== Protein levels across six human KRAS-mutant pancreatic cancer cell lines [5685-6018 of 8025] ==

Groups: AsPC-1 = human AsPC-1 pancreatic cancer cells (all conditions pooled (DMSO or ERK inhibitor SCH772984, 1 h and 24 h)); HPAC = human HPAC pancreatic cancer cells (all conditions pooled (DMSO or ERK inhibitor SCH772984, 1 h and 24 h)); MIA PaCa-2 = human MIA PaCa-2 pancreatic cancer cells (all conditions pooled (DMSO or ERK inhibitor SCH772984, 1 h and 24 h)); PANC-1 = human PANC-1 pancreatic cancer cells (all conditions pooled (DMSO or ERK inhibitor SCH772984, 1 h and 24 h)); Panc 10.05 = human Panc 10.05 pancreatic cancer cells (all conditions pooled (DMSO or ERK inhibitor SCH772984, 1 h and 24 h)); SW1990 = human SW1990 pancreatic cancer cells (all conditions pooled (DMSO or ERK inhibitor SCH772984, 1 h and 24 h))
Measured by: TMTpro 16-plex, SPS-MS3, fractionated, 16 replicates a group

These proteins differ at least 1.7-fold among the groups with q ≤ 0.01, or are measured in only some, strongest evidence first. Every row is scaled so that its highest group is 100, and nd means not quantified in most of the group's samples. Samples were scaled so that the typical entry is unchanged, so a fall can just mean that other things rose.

Gene	AsPC-1	HPAC	MIA PaCa-2	PANC-1	Panc 10.05	SW1990
STK38	29	66	44	54	93	100
RPL13	29	68	57	80	100	75
RC3H1	31	29	72	54	47	100
KIFC3	100	27	nd	nd	69	39
SKP1	100	29	37	72	45	85
INTS9	66	93	100	52	80	29
ARPC3	100	98	38	54	29	39
C2CD2L	38	nd	100	70	21	82
PCID2	92	100	35	29	61	87
GOLGA4	46	100	29	62	29	29
AP4M1	33	nd	29	100	29	49
GTF2A2	35	55	29	100	43	60
STK26	67	62	79	69	100	29
PANK4	38	100	93	42	38	29
TFCP2	65	47	51	100	82	29
NDUFAF4	64	29	100	57	52	56
GSTP1	40	58	29	33	37	100
TDP2	43	48	40	100	29	51
PDIA5	29	53	100	98	57	80
UCKL1	58	100	95	94	29	31
DHX8	66	32	100	29	33	40
NAA20	60	29	39	41	nd	100
SPC25	61	29	69	31	100	65
PSME3IP1	32	100	81	34	29	76
LAS1L	44	29	100	85	41	37
ZXDC	nd	57	29	32	100	79
TTF2	29	93	100	33	42	56
DDB2	93	66	56	29	100	71
ARAF	43	29	60	100	35	82
CYTH2	29	100	nd	54	48	62
FBRS	82	nd	62	29	100	94
COX14	100	37	33	62	49	29
DPF3	nd	nd	nd	27	nd	100
RIOX1	29	67	35	30	100	52
RPLP0/RPLP0P6	53	78	29	44	62	100
MT-CO2	98	100	29	48	60	100
CS	55	65	29	33	62	100
TMEM30A	64	74	36	100	29	93
SUGP1	40	36	100	74	29	55
UCHL5	63	81	53	34	29	100
PARG	32	68	87	95	29	100
PSMD13	36	76	40	29	68	100
TTN	100	30	29	39	43	79
LONP1	29	57	100	43	47	31
ATG3	29	62	65	80	100	86
GPBP1L1	nd	66	100	61	29	40
FEN1	76	63	29	68	100	72
RFLNB	nd	nd	24	100	nd	nd
DDOST	100	60	29	77	61	61
TP53I3	64	33	73	50	29	100
ECSIT	33	29	90	100	91	32
COG1	100	29	40	52	54	77
FYCO1	100	65	98	29	49	54
MRRF	86	59	41	29	100	40
VWA8	79	41	34	29	100	89
LOXL4	68	100	nd	nd	nd	10
SMUG1	100	59	nd	29	nd	49
ST13/ST13P5/ST13P4	35	63	29	34	36	100
SENP3	29	41	100	79	47	54
ATP6V1E1	58	67	91	100	29	91
ADK	33	55	29	42	100	35
SCAMP3	78	43	63	100	81	29
KDM3B	71	90	100	62	63	29
FKBP5	91	29	56	50	100	35
IGF2BP2	39	29	35	42	61	100
SDF4	100	42	65	37	29	44
GNPTG	62	39	38	29	100	42
EXOC4	77	94	29	59	100	52
CLUH	44	29	100	50	30	47
CDK5RAP1	29	51	70	33	51	100
PHPT1	44	100	33	36	38	29
NFATC3	nd	nd	100	46	24	97
SHB	76	42	nd	100	nd	28
TSN	75	65	51	29	100	45
BAD	100	38	47	52	29	55
CREBBP	100	29	78	91	77	63
SNX27	30	29	36	36	100	52
NAGK	63	100	31	29	47	57
DDX39B	39	41	48	29	53	100
PA2G4	63	37	29	35	72	100
RAB4B	100	29	nd	40	71	29
ATP2B1	100	29	nd	34	38	39
PFN1	49	29	91	97	64	100
IRAK1	100	29	66	72	55	38
NEDD8	41	73	96	78	29	100
AKAP8	29	53	59	45	100	64
SLC12A6	53	100	nd	29	73	33
PRSS1	100	21	nd	nd	nd	80
MRPS5	63	91	29	100	64	91
DHX29	39	29	64	58	100	39
CLPB	29	33	47	100	43	81
FERRY3	46	29	100	34	nd	67
NDFIP2	36	100	nd	nd	78	18
SEC63	75	45	44	100	29	69
IKBKE	nd	nd	100	52	nd	29
DNAJC9	98	87	29	84	74	100
VMA21	74	29	39	73	40	100
TBC1D8B	27	39	nd	nd	nd	100
SLK	70	100	74	78	29	47
GPKOW	64	29	100	100	55	57
UBE4A	52	81	56	72	100	29
CREB1	29	46	85	47	54	100
PHB1	50	67	41	29	100	49
NDUFA13	46	49	29	84	38	100
IDUA	nd	100	nd	29	nd	24
CTU1	29	44	89	100	63	87
DNAJC5	35	67	44	87	29	100
KEAP1	40	59	43	47	29	100
NSMCE2	77	61	46	53	100	29
AP1M2	nd	100	nd	nd	53	29
LRP6	84	nd	100	nd	29	58
FIS1	69	29	33	100	39	52
LSM2	78	100	58	29	93	83
BCAT2	54	36	100	40	36	29
FKBP8	44	60	30	29	100	61
MGAT2	74	29	71	53	74	100
CNOT3	30	84	100	41	30	54
MCAT	100	73	55	30	44	69
SKIC8	62	41	30	74	100	52
ERCC6L	32	36	100	83	100	30
SEC16A	55	57	100	60	30	65
PCNX1	59	nd	nd	nd	100	22
ADCY9	nd	nd	24	67	nd	100
CABLES1	51	30	75	100	nd	40
AIFM1	97	30	100	66	31	36
C8orf33	30	60	100	30	64	35
TM9SF2	50	100	30	39	75	45
PPP2CA	43	51	91	30	38	100
RAB35	79	33	48	34	30	100
HSDL2	80	100	32	33	30	30
GNG12	74	100	30	71	78	90
SRSF1	30	42	57	30	38	100
DAPK3	72	100	30	74	nd	98
KIF5B	76	52	46	44	30	100
ADAM15	52	74	52	nd	100	30
MCCC1	30	100	88	32	34	39
BLOC1S4	30	48	55	100	84	31
SYNCRIP	52	42	63	30	30	100
OCRL	96	99	99	100	42	30
CBX3	70	100	91	53	67	30
COPS4	80	37	30	51	55	100
PPP1R12A	42	79	30	44	39	100
TKT	89	89	61	30	98	100
AP2S1	76	48	55	30	42	100
EIF2B1	43	30	49	100	71	52
FOSB	nd	100	26	11	nd	nd
ACOT13	81	30	48	37	100	39
MRPL27	80	33	47	30	100	34
CIAPIN1	47	30	100	67	49	51
CFL1	53	30	38	100	53	66
EXOSC1	58	48	30	100	87	74
BRK1	59	50	30	41	32	100
ZFYVE16	30	56	90	100	43	35
TERF2	99	32	64	30	51	100
MRPS25	48	52	41	100	30	37
RIDA	94	68	100	30	50	33
RELCH	62	63	100	35	39	30
DDR1	96	30	35	30	100	39
PLAA	30	91	62	46	100	73
MTX1	43	45	42	100	33	30
BRIX1	57	100	41	37	88	30
MED27	74	46	91	79	100	30
IGF2BP3	48	30	41	45	100	74
ATP5PO	100	68	71	30	63	58
TP53BP2	35	43	30	100	47	57
SENP2	30	nd	100	nd	32	nd
NCDN	35	48	31	100	30	45
FKBP2	97	45	30	37	52	100
TTC27	48	100	65	73	38	30
RPL23	57	63	30	59	56	100
STOML2	83	100	87	91	87	30
PDXP	100	43	73	49	30	39
PABPN1	39	37	50	62	30	100
SEPTIN9	100	51	30	84	64	79
RECQL	43	30	55	34	48	100
HYOU1	100	57	30	59	60	85
ARL5B	89	93	61	100	31	30
CDCA8	28	40	62	100	36	24
NFKBIB	46	78	30	100	51	65
ALDH5A1	nd	30	69	36	100	67
SSR4	37	30	100	31	33	35
EML4	100	58	46	73	42	30
ARF1	100	63	30	41	66	46
EML1	nd	nd	29	100	nd	33
PSMD10	42	30	89	100	79	69
SCRN2	61	53	30	100	45	95
TMEM141	63	30	31	nd	100	33
SNRPG/SNRPGP15	56	38	35	50	30	100
RAC1/RAC3	30	42	60	33	88	100
PPP1R2/PPP1R2B	41	30	41	55	90	100
BTF3	89	94	100	84	30	48
CORO1B	55	48	30	40	36	100
VAPA	75	30	34	33	100	64
NPEPPS	30	75	37	33	100	40
POLA2	33	30	100	67	31	52
GPI	33	50	64	30	69	100
SNRNP27	50	30	78	88	100	44
VIRMA	30	43	51	47	100	47
GSK3A	30	95	100	63	63	36
DARS2	83	52	100	30	58	36
LYPLA2	42	71	30	42	100	32
RFK	nd	51	100	48	34	30
RPS20	84	30	100	97	66	42
TREX1	32	nd	52	nd	30	100
HMGXB4	30	100	87	62	92	62
SURF6	100	67	57	33	30	80
SPTLC1	71	78	30	85	100	48
EIF6	58	43	30	60	51	100
MAT2B	94	77	44	30	57	100
PHF14	66	100	78	67	51	30
GRSF1	63	100	77	45	30	33
SMARCAL1	37	41	79	94	100	30
VDAC1	63	30	74	72	78	100
YRDC	30	92	76	61	41	100
NXT2	100	nd	nd	26	nd	nd
DNAJC10	32	85	30	87	76	100
MEPCE	77	62	53	70	100	30
MTCH2	100	30	78	91	92	49
HNRNPUL1	45	100	44	34	58	30
XPO5	42	30	88	58	66	100
MED4	71	30	100	87	58	51
SPRYD7	100	60	30	100	49	56
STRN3	30	83	60	36	100	61
GHDC	100	60	37	54	nd	30
DCAF16	30	100	39	82	79	57
ACSF3	67	30	100	38	65	46
DCTN4	30	70	68	100	81	37
TXNRD2	30	100	84	38	59	36
SUGP2	30	42	81	70	100	43
GLRX5	51	32	39	30	36	100
DTL	14	30	64	100	47	40
TOR1AIP2	69	30	88	100	51	71
CCDC28A	62	19	100	nd	nd	nd
NAP1L1	30	55	44	100	65	72
SMNDC1	69	40	61	61	100	30
LSG1	64	43	44	100	30	38
FAM8A1	35	nd	100	87	51	31
ISCU	46	44	76	91	100	31
MRPS30	36	100	71	48	31	32
UBR1	31	48	32	94	100	34
SPTBN1	76	69	31	47	82	100
THOC6	59	59	100	87	33	31
GDI1	33	38	31	92	33	100
THOP1	31	58	40	39	100	45
POLD1	35	57	73	31	49	100
PMPCA	45	45	100	41	53	31
BICDL2	nd	100	nd	nd	nd	13
SUPT4H1	59	31	42	92	100	34
HEATR5B	66	100	31	50	61	39
ASPSCR1	50	31	100	51	47	43
CTBP2	31	100	46	76	67	98
HACD2	45	100	43	31	59	75
CALCOCO2	100	31	61	71	79	55
MTHFD1	31	46	44	31	67	100
HIBCH	100	31	76	58	45	77
MYOF	100	95	31	60	87	80
HPCAL1/HPCA	100	31	77	65	46	31
ACTR8	40	51	89	100	59	31
SLC25A22	87	31	49	50	100	67
PSMB6	57	56	100	53	31	38
DOK1	nd	nd	100	29	nd	24
TM9SF3	41	100	39	48	98	31
SDHAF4	72	39	100	81	31	72
ATP5ME	45	35	100	31	31	54
SRSF7	40	55	51	31	76	100
CHCHD2/CHCHD2P9	52	31	59	100	48	74
ARPC5	66	37	51	31	48	100
SERPINB6	31	45	49	33	100	47
CLPTM1	75	100	31	64	62	84
HNRNPA1/HNRNPA1L3	36	67	47	31	100	49
GART	31	49	72	64	46	100
RPS7	79	100	77	31	56	43
NOC3L	37	48	31	73	48	100
EXOC1	75	100	31	43	78	66
CAV2	100	65	nd	31	34	83
CPOX	32	100	66	32	31	49
KRT8	72	99	31	44	100	34
TTLL5	19	nd	nd	nd	nd	100
FBXO21	89	88	80	31	100	39
NACC1	70	69	100	51	32	31
HNRNPH2	39	44	62	68	31	100
PPIL4	74	33	50	100	31	57
WDR18	56	100	81	31	46	45
RSL24D1	100	84	31	72	66	32
SLC35A1	88	nd	100	31	62	34
TNK1	31	100	nd	35	41	nd
PURB	62	53	100	42	31	73
NAE1	41	58	100	56	57	31
LRCH4	45	52	31	44	63	100
TES	84	100	nd	58	69	31
SMAP	52	100	100	75	97	31
CUL4A	90	95	38	31	33	100
SMARCD2	76	100	31	63	85	67
CPT2	100	72	59	62	69	31
Mgu	40	34	57	100	81	31
FUNDC2	31	52	74	100	69	49
TUBB4B	31	40	40	50	44	100
MCL1	nd	28	100	63	92	73
ELP2	49	36	100	56	31	32
POC5	100	nd	24	37	23	76
ZBTB43	nd	31	100	nd	nd	27
COLGALT1	55	35	100	31	53	52
VARS1	41	39	31	38	98	100
SH3GL1	65	36	56	31	86	100
TRIP12	66	36	88	100	46	31
KIF13A	63	nd	31	89	32	100
NOPCHAP1	79	31	100	94	32	62
LENG9	100	55	61	31	96	55
RSL1D1	38	31	55	38	65	100
SKA2	nd	100	21	53	nd	56
ZNF326	48	100	58	31	93	76
EIF2B2	55	91	58	100	68	31
NEMF	37	40	64	32	31	100
YTHDF2	63	31	67	100	33	42
SETD3	31	63	43	37	100	43
UBR3	36	31	100	79	42	68
MAGT1	100	68	31	42	89	57
NOP53	31	59	100	62	40	48
KIF1B	53	31	78	51	60	100
FASN	31	90	60	55	100	61
VPS13B	100	55	31	100	nd	64
PPP2R1A	69	60	91	31	75	100
SMARCC2	41	63	31	100	47	58
NOB1	85	73	93	100	31	53
SRPK1	45	46	81	32	100	31
YBX1	31	61	100	47	39	60
BCL2L15	100	20	nd	nd	74	nd
EPS8L2	59	72	31	37	100	85
FASTKD2	64	99	100	45	47	31
CMTM6	nd	100	45	81	31	42
NUP58	90	100	33	31	93	77
SERBP1	100	35	54	34	31	33
DENR	92	31	93	100	88	49
VBP1	71	31	48	90	100	98